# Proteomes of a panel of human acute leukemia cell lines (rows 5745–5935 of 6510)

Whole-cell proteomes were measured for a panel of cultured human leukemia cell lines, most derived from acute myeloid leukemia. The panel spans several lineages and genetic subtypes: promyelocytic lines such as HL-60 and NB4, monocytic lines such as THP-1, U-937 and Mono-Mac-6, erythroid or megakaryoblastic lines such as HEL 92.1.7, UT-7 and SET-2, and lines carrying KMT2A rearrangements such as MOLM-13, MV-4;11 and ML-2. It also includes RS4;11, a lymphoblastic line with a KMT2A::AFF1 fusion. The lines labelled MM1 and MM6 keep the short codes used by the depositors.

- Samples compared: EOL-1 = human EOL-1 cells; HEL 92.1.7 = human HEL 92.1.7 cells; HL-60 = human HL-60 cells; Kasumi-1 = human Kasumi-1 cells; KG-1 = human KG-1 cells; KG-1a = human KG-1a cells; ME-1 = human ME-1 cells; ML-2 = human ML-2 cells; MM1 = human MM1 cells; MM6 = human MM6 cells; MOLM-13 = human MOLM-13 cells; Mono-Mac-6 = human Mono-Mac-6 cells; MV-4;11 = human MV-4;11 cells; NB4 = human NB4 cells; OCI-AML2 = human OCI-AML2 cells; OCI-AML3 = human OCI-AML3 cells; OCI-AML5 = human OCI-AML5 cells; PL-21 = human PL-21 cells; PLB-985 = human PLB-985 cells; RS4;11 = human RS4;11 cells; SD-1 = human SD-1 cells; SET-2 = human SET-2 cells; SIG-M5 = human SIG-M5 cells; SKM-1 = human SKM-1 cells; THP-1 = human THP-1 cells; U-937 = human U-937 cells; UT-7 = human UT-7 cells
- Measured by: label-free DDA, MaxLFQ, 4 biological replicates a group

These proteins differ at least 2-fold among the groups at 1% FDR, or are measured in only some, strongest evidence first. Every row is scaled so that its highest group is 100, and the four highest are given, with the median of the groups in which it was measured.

| Gene | Protein name | Levels |
| --- | --- | --- |
| MICALL1 | MICAL-like protein 1 | Kasumi-1 (100), OCI-AML3 (81), RS4;11 (81), MM1 (79), median of 21 (61) |
| TRAPPC4 | Trafficking protein particle complex subunit 4 | SET-2 (100), SD-1 (97), MV-4;11 (92), EOL-1 (90), median of 27 (71) |
| LMO2 | Rhombotin-2 | UT-7 (100), ME-1 (85), U-937 (29) |
| FAM111B | Serine protease FAM111B | RS4;11 (100), SD-1 (49), UT-7 (30) |
| CHCHD10 | Coiled-coil-helix-coiled-coil-helix domain-containing protein 10, mitochondrial | SKM-1 (100), MM1 (83), ME-1 (48), OCI-AML2 (44), median of 6 (44) |
| LONP2 | Lon protease homolog 2, peroxisomal | HL-60 (100), ME-1 (49), SKM-1 (41), KG-1 (36), median of 9 (35) |
| MMAA | Methylmalonic aciduria type A protein, mitochondrial | SD-1 (100), ME-1 (86), EOL-1 (84), OCI-AML3 (51), median of 14 (44) |
| MSMO1 | Methylsterol monooxygenase 1 | RS4;11 (100), HL-60 (79), MOLM-13 (72), ML-2 (53), median of 13 (45) |
| POLG | DNA polymerase subunit gamma-1 | ME-1 (100), ML-2 (94), HL-60 (91), Kasumi-1 (86), median of 26 (64) |
| PGS1 | CDP-diacylglycerol--glycerol-3-phosphate 3-phosphatidyltransferase, mitochondrial | SKM-1 (100), HL-60 (99), MM6 (78), Mono-Mac-6 (67), median of 22 (45) |
| RMC1 | Regulator of MON1-CCZ1 complex | HL-60 (100), ML-2 (86), OCI-AML5 (84), THP-1 (80), median of 27 (66) |
| CCDC61 | Centrosomal protein CCDC61 | EOL-1 (100), NB4 (88), UT-7 (84), MV-4;11 (83), median of 17 (55) |
| KIAA0319L | Dyslexia-associated protein KIAA0319-like protein | THP-1 (100), Mono-Mac-6 (94), SET-2 (92), PL-21 (85), median of 21 (57) |
| GPR108 | Protein GPR108 | HL-60 (100), MM6 (75), Mono-Mac-6 (75), MOLM-13 (71), median of 17 (57) |
| SPDL1 | Protein Spindly | THP-1 (100), UT-7 (72), SIG-M5 (71), KG-1 (62), median of 19 (52) |
| BLOC1S3 | Biogenesis of lysosome-related organelles complex 1 subunit 3 | MV-4;11 (100), KG-1a (94), EOL-1 (93), OCI-AML2 (91), median of 26 (78) |
| MYH14 | Myosin-14 | NB4 (100), ML-2 (98), RS4;11 (92), MM1 (91), median of 26 (60) |
| SLC35B3 | Adenosine 3'-phospho 5'-phosphosulfate transporter 2 | ML-2 (100), HL-60 (91), MM1 (86), MOLM-13 (80), median of 8 (60) |
| SLC38A9 | Neutral amino acid transporter 9 | KG-1a (100), RS4;11 (58), SIG-M5 (57), ML-2 (48), median of 10 (43) |
| GSTM4 | Glutathione S-transferase Mu 4 | KG-1a (100), SKM-1 (47), UT-7 (40), ME-1 (34), median of 6 (34) |
| CERS4 | Ceramide synthase 4 | NB4 (100), KG-1a (52), KG-1 (44), SET-2 (41), median of 7 (41) |
| TEFM | Transcription elongation factor, mitochondrial | MM1 (100), HL-60 (85), MOLM-13 (58), HEL 92.1.7 (54), median of 19 (44) |
| GPATCH8 | G patch domain-containing protein 8 | SET-2 (100), UT-7 (96), RS4;11 (95), SD-1 (91), median of 27 (72) |
| FAM111A | Serine protease FAM111A | KG-1a (100), EOL-1 (88), SD-1 (71), OCI-AML2 (71), median of 22 (51) |
| NLRC3 | NLR family CARD domain-containing protein 3 | ME-1 (100), UT-7 (86), KG-1a (78), Kasumi-1 (67), median of 15 (60) |
| TUBGCP6 | Gamma-tubulin complex component 6 | OCI-AML2 (100), Mono-Mac-6 (80), MM1 (65), OCI-AML5 (62), median of 20 (45) |
| WLS | Protein wntless homolog | SKM-1 (100), OCI-AML3 (29) |
| ODF2 | Outer dense fiber protein 2 | KG-1a (100), RS4;11 (92), U-937 (80), EOL-1 (77), median of 25 (60) |
| FOXK2 | Forkhead box protein K2 | SKM-1 (100), SIG-M5 (88), MOLM-13 (86), EOL-1 (81), median of 27 (56) |
| ZC4H2 | Zinc finger C4H2 domain-containing protein | RS4;11 (100), ME-1 (51), KG-1a (45), Kasumi-1 (45), median of 5 (45) |
| DUSP22 | Dual specificity protein phosphatase 22 | SKM-1 (100), RS4;11 (97), SD-1 (81), Kasumi-1 (48), median of 8 (42) |
| ZNF292 | Zinc finger protein 292 | MOLM-13 (100), THP-1 (59), ML-2 (57), OCI-AML2 (54), median of 20 (49) |
| NKIRAS2 | NF-kappa-B inhibitor-interacting Ras-like protein 2 | ME-1 (100), KG-1a (79), PL-21 (69), NB4 (66), median of 24 (55) |
| TRAF6 | TNF receptor-associated factor 6 | RS4;11 (100), SKM-1 (97), HL-60 (95), MOLM-13 (91), median of 27 (65) |
| MED8 | Mediator of RNA polymerase II transcription subunit 8 | UT-7 (100), U-937 (88), RS4;11 (86), THP-1 (85), median of 27 (63) |
| MCRIP2 | MAPK regulated corepressor interacting protein 2 | SD-1 (100), PLB-985 (92), MM6 (78), OCI-AML3 (76), median of 17 (65) |
| VPS72 | Vacuolar protein sorting-associated protein 72 homolog | MM6 (100), PL-21 (85), OCI-AML3 (80), THP-1 (78), median of 27 (63) |
| LPL | Lipoprotein lipase | PL-21 (100), SIG-M5 (87), MM6 (65), OCI-AML2 (60), median of 9 (54) |
| ZNF143 | Zinc finger protein 143 | RS4;11 (100), PL-21 (89), OCI-AML5 (88), OCI-AML2 (84), median of 27 (70) |
| SMYD2 | N-lysine methyltransferase SMYD2 | KG-1 (100), OCI-AML5 (97), Mono-Mac-6 (94), KG-1a (76), median of 20 (58) |
| OPLAH | 5-oxoprolinase | MOLM-13 (100), OCI-AML2 (58), SKM-1 (49), SD-1 (47), median of 10 (41) |
| MTRES1 | Mitochondrial transcription rescue factor 1 | SD-1 (100), EOL-1 (98), HL-60 (90), U-937 (84), median of 17 (63) |
| RFXANK | DNA-binding protein RFXANK | MM6 (100), RS4;11 (98), EOL-1 (93), MM1 (92), median of 23 (68) |
| PTGIS | Prostacyclin synthase | MM6 (100), MV-4;11 (32), OCI-AML5 (20), Mono-Mac-6 (18), median of 6 (18) |
| D2HGDH | D-2-hydroxyglutarate dehydrogenase, mitochondrial | HL-60 (100), NB4 (42), MV-4;11 (38), SIG-M5 (34), median of 10 (32) |
| PIP5K1A | Phosphatidylinositol 4-phosphate 5-kinase type-1 alpha | HEL 92.1.7 (100), SKM-1 (96), RS4;11 (93), KG-1 (89), median of 24 (58) |
| TRMT61B | tRNA (adenine(58)-N(1))-methyltransferase, mitochondrial | HL-60 (100), U-937 (83), SIG-M5 (80), OCI-AML5 (68), median of 18 (52) |
| VTI1A | Vesicle transport through interaction with t-SNAREs homolog 1A | ML-2 (100), SD-1 (90), Mono-Mac-6 (89), Kasumi-1 (84), median of 25 (64) |
| SLC16A10 | Monocarboxylate transporter 10 | SD-1 (100), UT-7 (93), ME-1 (87), SKM-1 (71), median of 8 (69) |
| RDH10 | Retinol dehydrogenase 10 | OCI-AML5 (100), SKM-1 (66), EOL-1 (61), MM1 (30), median of 9 (28) |
| ZNF131 | Zinc finger protein 131 | OCI-AML3 (100), NB4 (86), PLB-985 (81), RS4;11 (71), median of 16 (57) |
| NFX1 | Transcriptional repressor NF-X1 | NB4 (100), Mono-Mac-6 (96), MM6 (92), MM1 (87), median of 25 (65) |
| CENPU | Centromere protein U | RS4;11 (100), MM6 (87), SD-1 (74), U-937 (73), median of 23 (49) |
| VPS13D | Intermembrane lipid transfer protein VPS13D | SD-1 (100), SKM-1 (66), RS4;11 (65), ME-1 (63), median of 26 (45) |
| CSF1R | Macrophage colony-stimulating factor 1 receptor | SKM-1 (100), OCI-AML5 (57), THP-1 (23) |
| KAT2A | Histone acetyltransferase KAT2A | Kasumi-1 (100), SKM-1 (80), HL-60 (76), MOLM-13 (71), median of 21 (58) |
| CNOT7 | CCR4-NOT transcription complex subunit 7 | SET-2 (100), ME-1 (98), OCI-AML3 (81), RS4;11 (75), median of 27 (65) |
| SLC29A2 | Equilibrative nucleoside transporter 2 | ME-1 (100), HL-60 (96), MOLM-13 (56), HEL 92.1.7 (42), median of 6 (42) |
| MTMR3 | Phosphatidylinositol-3,5-bisphosphate 3-phosphatase MTMR3 | SKM-1 (100), Kasumi-1 (95), SET-2 (93), ME-1 (76), median of 24 (61) |
| BAP1 | Ubiquitin carboxyl-terminal hydrolase BAP1 | PL-21 (100), SKM-1 (88), OCI-AML2 (84), SET-2 (78), median of 22 (61) |
| RPL37 | Large ribosomal subunit protein eL37 | MM6 (100), Kasumi-1 (95), THP-1 (83), OCI-AML5 (80), median of 14 (45) |
| PLOD2 | Procollagen-lysine,2-oxoglutarate 5-dioxygenase 2 | KG-1a (100), HEL 92.1.7 (76), ME-1 (76), SD-1 (52), median of 11 (44) |
| FERMT1 | Fermitin family homolog 1 | U-937 (100), ME-1 (62), SIG-M5 (60), NB4 (58), median of 8 (54) |
| DTNA | Dystrobrevin alpha | MM6 (100), Mono-Mac-6 (98), SKM-1 (82), OCI-AML5 (79), median of 15 (71) |
| STK25 | Serine/threonine-protein kinase 25 | UT-7 (100), THP-1 (66), KG-1a (58), OCI-AML3 (57), median of 11 (43) |
| STON1 | Stonin-1 | OCI-AML5 (100), EOL-1 (75), HL-60 (74), ML-2 (65), median of 18 (54) |
| CASKIN2 | Caskin-2 | MM6 (100), Mono-Mac-6 (70), Kasumi-1 (60), HEL 92.1.7 (54), median of 12 (38) |
| MYO1B | Unconventional myosin-Ib | NB4 (100), SKM-1 (33), RS4;11 (32), PLB-985 (29), median of 7 (29) |
| CENPS | Centromere protein S | HL-60 (100), PLB-985 (98), ML-2 (81), U-937 (78), median of 19 (57) |
| TYW3 | tRNA wybutosine-synthesizing protein 3 homolog | HL-60 (100), PL-21 (71), RS4;11 (64), HEL 92.1.7 (61), median of 18 (42) |
| CRTC1 | CREB-regulated transcription coactivator 1 | KG-1a (100), U-937 (92), OCI-AML5 (91), Kasumi-1 (85), median of 15 (78) |
| POLR2K | DNA-directed RNA polymerases I, II, and III subunit RPABC4 | KG-1 (100), PLB-985 (93), MV-4;11 (91), RS4;11 (90), median of 22 (77) |
| ZC3H12D | Probable ribonuclease ZC3H12D | RS4;11 (100), EOL-1 (68), ML-2 (66), MOLM-13 (64), median of 9 (62) |
| NUDT16 | U8 snoRNA-decapping enzyme | SKM-1 (100), SD-1 (82), OCI-AML3 (81), PL-21 (69), median of 22 (50) |
| MID1IP1 | Mid1-interacting protein 1 | PL-21 (100), MOLM-13 (100), RS4;11 (99), OCI-AML2 (82), median of 21 (64) |
| TLE5 | TLE family member 5 | OCI-AML3 (100), OCI-AML5 (89), RS4;11 (81), KG-1 (72), median of 23 (63) |
| FAM169A | Soluble lamin-associated protein of 75 kDa | KG-1a (100), SD-1 (83), KG-1 (60), SKM-1 (32) |
| CAMK4 | Calcium/calmodulin-dependent protein kinase type IV | SD-1 (100), SKM-1 (45), RS4;11 (27) |
| FRMD8 | FERM domain-containing protein 8 | KG-1a (100), KG-1 (69), SKM-1 (54), SD-1 (54), median of 16 (45) |
| TOMM20 | Mitochondrial import receptor subunit TOM20 homolog | HL-60 (100), KG-1 (63), SET-2 (61), PLB-985 (59), median of 27 (42) |
| GRPEL2 | GrpE protein homolog 2, mitochondrial | SIG-M5 (100), EOL-1 (30), PLB-985 (25), HEL 92.1.7 (24), median of 6 (24) |
| ALOX12 | Polyunsaturated fatty acid lipoxygenase ALOX12 | HEL 92.1.7 (100), MOLM-13 (85), MV-4;11 (30) |
| CDCA7 | Cell division cycle-associated protein 7 | RS4;11 (100), OCI-AML5 (78), HL-60 (70), PLB-985 (59), median of 14 (49) |
| EEF1AKMT2 | EEF1A lysine methyltransferase 2 | Kasumi-1 (100), ML-2 (74), THP-1 (67), HL-60 (67), median of 14 (42) |
| BAD | Bcl2-associated agonist of cell death | KG-1a (100), RS4;11 (80), PL-21 (65), UT-7 (62), median of 15 (55) |
| C1orf43 | Protein C1orf43 | PL-21 (100), MM6 (23) |
| ABAT | 4-aminobutyrate aminotransferase, mitochondrial | SKM-1 (100), RS4;11 (39), MM6 (28) |
| ECSIT | Evolutionarily conserved signaling intermediate in Toll pathway, mitochondrial | HEL 92.1.7 (100), OCI-AML3 (88), PL-21 (87), KG-1a (83), median of 27 (68) |
| ZNF511 | Zinc finger protein 511 | Kasumi-1 (100), HL-60 (74), PLB-985 (64), NB4 (64), median of 14 (49) |
| HSD11B1 | 11-beta-hydroxysteroid dehydrogenase 1 | OCI-AML3 (100), OCI-AML2 (93), EOL-1 (45), THP-1 (33), median of 6 (33) |
| ATP11C | Phospholipid-transporting ATPase IG | UT-7 (100), EOL-1 (73), RS4;11 (65), OCI-AML5 (53), median of 22 (31) |
| TSC2 | Tuberin | ME-1 (100), OCI-AML3 (80), MM1 (79), SKM-1 (77), median of 26 (57) |
| SIGLEC7 | Sialic acid-binding Ig-like lectin 7 | OCI-AML3 (100), MM1 (100), SIG-M5 (76), U-937 (57), median of 6 (57) |
| UBAP1 | Ubiquitin-associated protein 1 | Mono-Mac-6 (100), OCI-AML3 (78), MM6 (77), MV-4;11 (75), median of 19 (54) |
| CARD6 | Caspase recruitment domain-containing protein 6 | PL-21 (100), OCI-AML3 (81), MM1 (58), ML-2 (56), median of 13 (46) |
| BMP8B/BMP8A | Bone morphogenetic protein 8B | THP-1 (100), OCI-AML2 (32), UT-7 (18), MOLM-13 (15) |
| ORMDL3 | ORM1-like protein 3 | SET-2 (100), HL-60 (95), KG-1a (94), SD-1 (82), median of 11 (71) |
| DPH2 | 2-(3-amino-3-carboxypropyl)histidine synthase subunit 2 | UT-7 (100), U-937 (93), OCI-AML3 (89), SKM-1 (81), median of 25 (57) |
| WDR83 | WD repeat domain-containing protein 83 | THP-1 (100), MM6 (99), KG-1a (91), SKM-1 (84), median of 26 (57) |
| SH3BGRL2 | SH3 domain-binding glutamic acid-rich-like protein 2 | HEL 92.1.7 (100), SET-2 (60), UT-7 (24) |
| SELENOT | Thioredoxin reductase-like selenoprotein T | U-937 (100), KG-1a (64), HEL 92.1.7 (63), MM1 (59), median of 17 (46) |
| ZNF580 | Zinc finger protein 580 | RS4;11 (100), U-937 (23) |
| GLT8D1 | Glycosyltransferase 8 domain-containing protein 1 | SIG-M5 (100), OCI-AML3 (87), MV-4;11 (75), U-937 (69), median of 22 (46) |
| TPST2 | Protein-tyrosine sulfotransferase 2 | SET-2 (100), SD-1 (52), HEL 92.1.7 (50), SKM-1 (50), median of 10 (46) |
| IQSEC1 | IQ motif and SEC7 domain-containing protein 1 | SET-2 (100), UT-7 (71), HEL 92.1.7 (70), SD-1 (63), median of 16 (52) |
| GOLGA5 | Golgin subfamily A member 5 | MM1 (100), MOLM-13 (77), HEL 92.1.7 (77), MV-4;11 (68), median of 27 (57) |
| MED9 | Mediator of RNA polymerase II transcription subunit 9 | NB4 (100), ML-2 (98), SKM-1 (95), ME-1 (88), median of 26 (73) |
| NFE2 | Transcription factor NF-E2 45 kDa subunit | UT-7 (100), HEL 92.1.7 (98), SET-2 (89), EOL-1 (64), median of 6 (64) |
| RCN3 | Reticulocalbin-3 | OCI-AML2 (100), MM6 (86), UT-7 (82), Mono-Mac-6 (76), median of 7 (76) |
| CDK17 | Cyclin-dependent kinase 17 | UT-7 (100), SET-2 (90), RS4;11 (83), SD-1 (69), median of 10 (52) |
| POP4 | Ribonuclease P protein subunit p29 | KG-1 (100), NB4 (97), RS4;11 (94), KG-1a (93), median of 26 (66) |
| HPS5 | BLOC-2 complex member HPS5 | MM6 (100), MOLM-13 (83), MM1 (75), MV-4;11 (72), median of 11 (51) |
| MCUB | Calcium uniporter regulatory subunit MCUb, mitochondrial | ML-2 (100), MM1 (97), EOL-1 (93), Kasumi-1 (92), median of 13 (57) |
| ST3GAL4 | CMP-N-acetylneuraminate-beta-galactosamide-alpha-2,3-sialyltransferase 4 | HL-60 (100), HEL 92.1.7 (78), PLB-985 (73), OCI-AML2 (71), median of 15 (54) |
| SETD1A | Histone-lysine N-methyltransferase SETD1A | OCI-AML3 (100), SKM-1 (82), HL-60 (79), ME-1 (79), median of 27 (67) |
| ZCCHC17 | Zinc finger CCHC domain-containing protein 17 | Kasumi-1 (100), NB4 (77), MM6 (73), THP-1 (72), median of 25 (62) |
| TBC1D10A | TBC1 domain family member 10A | UT-7 (100), SET-2 (96), KG-1a (73), MM1 (69), median of 12 (58) |
| MGAT1 | Alpha-1,3-mannosyl-glycoprotein 2-beta-N-acetylglucosaminyltransferase | OCI-AML2 (100), SD-1 (92), MOLM-13 (91), THP-1 (81), median of 26 (64) |
| RAD1 | Cell cycle checkpoint protein RAD1 | MM6 (100), PLB-985 (88), SET-2 (84), PL-21 (79), median of 24 (67) |
| SNX4 | Sorting nexin-4 | ML-2 (100), Mono-Mac-6 (80), SIG-M5 (72), MM1 (71), median of 18 (49) |
| SIGLEC5 | Sialic acid-binding Ig-like lectin 5 | U-937 (100), SKM-1 (57), PLB-985 (53), UT-7 (29) |
| ATP8A1 | Phospholipid-transporting ATPase IA | Kasumi-1 (100), SD-1 (74), ME-1 (63), KG-1a (58), median of 5 (63) |
| UBE3B | Ubiquitin-protein ligase E3B | ML-2 (100), EOL-1 (55), ME-1 (53), NB4 (43), median of 8 (37) |
| CDAN1 | Codanin-1 | HL-60 (100), SD-1 (82), Kasumi-1 (75), U-937 (73), median of 25 (57) |
| FRRS1 | Ferric-chelate reductase 1 | HEL 92.1.7 (100), UT-7 (60), HL-60 (43), SET-2 (38), median of 5 (43) |
| ARAP3 | Arf-GAP with Rho-GAP domain, ANK repeat and PH domain-containing protein 3 | SKM-1 (100), OCI-AML2 (94), PLB-985 (67), OCI-AML5 (63), median of 11 (51) |
| PDE4D | 3',5'-cyclic-AMP phosphodiesterase 4D | PL-21 (100), MM1 (59), THP-1 (51), OCI-AML2 (31), median of 7 (31) |
| TAF6L | TAF6-like RNA polymerase II p300/CBP-associated factor-associated factor 65 kDa subunit 6L | UT-7 (100), SKM-1 (79), ML-2 (73), SET-2 (69), median of 27 (58) |
| SCRN2 | Secernin-2 | ME-1 (100), Kasumi-1 (82), RS4;11 (76), SET-2 (65), median of 23 (45) |
| VGLL4 | Transcription cofactor vestigial-like protein 4 | U-937 (100), OCI-AML5 (69), HL-60 (66), ME-1 (63), median of 24 (52) |
| HMGXB4 | HMG domain-containing protein 4 | EOL-1 (100), RS4;11 (74), THP-1 (65), OCI-AML3 (60), median of 16 (42) |
| SHPRH | E3 ubiquitin-protein ligase SHPRH | THP-1 (100), PL-21 (91), ML-2 (83), HEL 92.1.7 (81), median of 23 (62) |
| SIGIRR | Single Ig IL-1-related receptor | KG-1a (100), ME-1 (81), MM1 (80), MV-4;11 (64), median of 7 (64) |
| SLC11A2 | Natural resistance-associated macrophage protein 2 | HL-60 (100), UT-7 (65), Kasumi-1 (64), ME-1 (61), median of 10 (60) |
| TRIM14 | Tripartite motif-containing protein 14 | HL-60 (100), ML-2 (77), Mono-Mac-6 (77), THP-1 (74), median of 13 (61) |
| MAP3K4 | Mitogen-activated protein kinase kinase kinase 4 | UT-7 (100), HL-60 (96), U-937 (93), MOLM-13 (90), median of 26 (67) |
| CLK1 | Dual specificity protein kinase CLK1 | SET-2 (100), THP-1 (71), SD-1 (63), KG-1a (56), median of 19 (36) |
| NAGPA | N-acetylglucosamine-1-phosphodiester alpha-N-acetylglucosaminidase | SIG-M5 (100), ML-2 (90), NB4 (89), MM6 (89), median of 19 (67) |
| TBPL1 | TATA box-binding protein-like 1 | UT-7 (100), KG-1a (60), Mono-Mac-6 (58), ME-1 (51), median of 19 (42) |
| EMC9 | ER membrane protein complex subunit 9 | HL-60 (100), MM6 (80), SD-1 (58), MM1 (42), median of 5 (58) |
| MEA1 | Male-enhanced antigen 1 | MM6 (100), UT-7 (99), KG-1a (68), SET-2 (65), median of 12 (56) |
| OXNAD1 | Oxidoreductase NAD-binding domain-containing protein 1 | HL-60 (100), KG-1 (44), PLB-985 (44), HEL 92.1.7 (43), median of 13 (37) |
| GCOM1 | DNA-directed RNA polymerase II subunit GRINL1A | PL-21 (100), U-937 (86), ML-2 (76), HEL 92.1.7 (73), median of 25 (54) |
| YIF1A | Protein YIF1A | SD-1 (100), HL-60 (98), ME-1 (95), SKM-1 (87), median of 15 (69) |
| FKBP10 | Peptidyl-prolyl cis-trans isomerase FKBP10 | HEL 92.1.7 (100), SET-2 (45) |
| ITSN1 | Intersectin-1 | OCI-AML3 (100), SET-2 (79), U-937 (49), EOL-1 (47), median of 11 (39) |
| BAIAP2L1 | BAR/IMD domain-containing adapter protein 2-like 1 | SD-1 (100), SKM-1 (22) |
| TANGO6 | Transport and Golgi organization protein 6 homolog | Kasumi-1 (100), HL-60 (98), ML-2 (80), EOL-1 (78), median of 23 (66) |
| ATR | Serine/threonine-protein kinase ATR | NB4 (100), SKM-1 (90), SIG-M5 (80), ML-2 (80), median of 25 (52) |
| FCHO2 | F-BAR domain only protein 2 | HEL 92.1.7 (100), THP-1 (99), OCI-AML5 (51), UT-7 (49), median of 8 (48) |
| SESN2 | Sestrin-2 | SD-1 (100), OCI-AML2 (39), OCI-AML5 (28) |
| AGPAT1 | 1-acyl-sn-glycerol-3-phosphate acyltransferase alpha | UT-7 (100), OCI-AML5 (83), MM6 (82), HEL 92.1.7 (80), median of 17 (53) |
| SMG5 | Nonsense-mediated mRNA decay factor SMG5 | PL-21 (100), PLB-985 (89), SKM-1 (84), UT-7 (79), median of 23 (63) |
| SLAIN1 | SLAIN motif-containing protein 1 | OCI-AML3 (100), RS4;11 (49), MM6 (32), U-937 (32), median of 9 (30) |
| TPRG1L | Tumor protein p63-regulated gene 1-like protein | SIG-M5 (100), EOL-1 (60), SKM-1 (47), HEL 92.1.7 (47), median of 10 (32) |
| RIGI | Antiviral innate immune response receptor RIG-I | SD-1 (100), RS4;11 (77), MM6 (74), KG-1a (61), median of 13 (51) |
| KATNB1 | Katanin p80 WD40 repeat-containing subunit B1 | HL-60 (100), ML-2 (94), OCI-AML3 (65), KG-1 (64), median of 25 (40) |
| FIZ1 | Flt3-interacting zinc finger protein 1 | PL-21 (100), THP-1 (78), HEL 92.1.7 (65), KG-1a (53), median of 14 (44) |
| WT1 | Wilms tumor protein | MOLM-13 (100), NB4 (77), HL-60 (73), UT-7 (64), median of 8 (56) |
| BECN1 | Beclin-1 | MM1 (100), THP-1 (94), SET-2 (90), ML-2 (85), median of 27 (69) |
| PEDS1 | Plasmanylethanolamine desaturase 1 | NB4 (100), SKM-1 (95), THP-1 (82), SIG-M5 (79), median of 15 (59) |
| RBFOX2/RBFOX1 | RNA binding protein fox-1 homolog 2 | Kasumi-1 (100), HEL 92.1.7 (59), U-937 (57), UT-7 (53), median of 10 (42) |
| PHYH | Phytanoyl-CoA dioxygenase, peroxisomal | OCI-AML3 (100), MV-4;11 (87), MM1 (65), Kasumi-1 (61), median of 13 (44) |
| PIK3C2A | Phosphatidylinositol 4-phosphate 3-kinase C2 domain-containing subunit alpha | MOLM-13 (100), MM6 (92), PL-21 (81), MM1 (77), median of 25 (57) |
| JADE1 | Protein Jade-1 | ML-2 (100), THP-1 (99), SKM-1 (70), PL-21 (63), median of 13 (50) |
| MICOS10 | MICOS complex subunit MIC10 | ME-1 (100), HL-60 (74), OCI-AML2 (47), NB4 (42), median of 11 (40) |
| TATDN3 | Deoxyribonuclease TATDN3 | OCI-AML3 (100), SIG-M5 (77), OCI-AML2 (63), PLB-985 (30) |
| RNF123 | E3 ubiquitin-protein ligase RNF123 | SD-1 (100), SET-2 (93), NB4 (70), MM1 (61), median of 26 (52) |
| THTPA | Thiamine-triphosphatase | OCI-AML2 (100), SD-1 (99), EOL-1 (94), THP-1 (93), median of 18 (66) |
| OMA1 | Metalloendopeptidase OMA1, mitochondrial | PL-21 (100), SKM-1 (89), HL-60 (89), ME-1 (84), median of 24 (56) |
| TLN2 | Talin-2 | HL-60 (100), U-937 (89), MM1 (88), MV-4;11 (83), median of 27 (64) |
| DROSHA | Ribonuclease 3 | NB4 (100), SD-1 (91), HL-60 (86), Kasumi-1 (76), median of 19 (59) |
| SYTL4 | Synaptotagmin-like protein 4 | KG-1a (100), SET-2 (17), Mono-Mac-6 (12) |
| RSRC1 | Serine/Arginine-related protein 53 | OCI-AML2 (100), PL-21 (89), KG-1a (81), HEL 92.1.7 (80), median of 27 (61) |
| CPM | Carboxypeptidase M | THP-1 (100), OCI-AML3 (85), OCI-AML2 (72), SKM-1 (65), median of 13 (44) |
| MSL3 | MSL complex subunit 3 | SD-1 (100), NB4 (88), SET-2 (78), EOL-1 (75), median of 15 (60) |
| MBD4 | Methyl-CpG-binding domain protein 4 | THP-1 (100), MM1 (85), Mono-Mac-6 (82), PLB-985 (80), median of 27 (57) |
| NUP42 | Nucleoporin NUP42 | U-937 (100), THP-1 (92), UT-7 (90), NB4 (88), median of 27 (75) |
| PANK2 | Pantothenate kinase 2, mitochondrial | UT-7 (100), SIG-M5 (74), U-937 (69), Mono-Mac-6 (60), median of 15 (50) |
| RAB2B | Ras-related protein Rab-2B | HL-60 (100), SET-2 (76), HEL 92.1.7 (69), THP-1 (68), median of 18 (58) |
| CDC42EP3 | Cdc42 effector protein 3 | MM6 (100), SIG-M5 (97), OCI-AML3 (66), PL-21 (40), median of 10 (35) |
| TAL1 | T-cell acute lymphocytic leukemia protein 1 | SET-2 (100), UT-7 (93), HEL 92.1.7 (78), PL-21 (61), median of 7 (61) |
| PBX3 | Pre-B-cell leukemia transcription factor 3 | MM6 (100), HEL 92.1.7 (97), MM1 (76), RS4;11 (75), median of 9 (65) |
| SLC9A1 | Sodium/hydrogen exchanger 1 | HEL 92.1.7 (100), Mono-Mac-6 (54), RS4;11 (44), SKM-1 (39), median of 8 (39) |
| WDR47 | WD repeat-containing protein 47 | RS4;11 (100), PL-21 (58), MOLM-13 (54), OCI-AML5 (48), median of 9 (44) |
| DAPK3 | Death-associated protein kinase 3 | UT-7 (100), KG-1a (97), SD-1 (89), HEL 92.1.7 (89), median of 26 (66) |
| ARID4A | AT-rich interactive domain-containing protein 4A | ME-1 (100), MM1 (82), ML-2 (81), NB4 (72), median of 23 (63) |
| TMEM179B | Transmembrane protein 179B | NB4 (100), ME-1 (98), Kasumi-1 (96), SIG-M5 (93), median of 19 (62) |
| LPIN1 | Phosphatidate phosphatase LPIN1 | KG-1a (100), KG-1 (83), RS4;11 (64), ME-1 (60), median of 11 (54) |
| SGO2 | Shugoshin 2 | Kasumi-1 (100), NB4 (91), PLB-985 (89), OCI-AML2 (48), median of 6 (48) |
| DDX11 | ATP-dependent DNA helicase DDX11 | PL-21 (100), THP-1 (96), U-937 (80), OCI-AML3 (79), median of 24 (50) |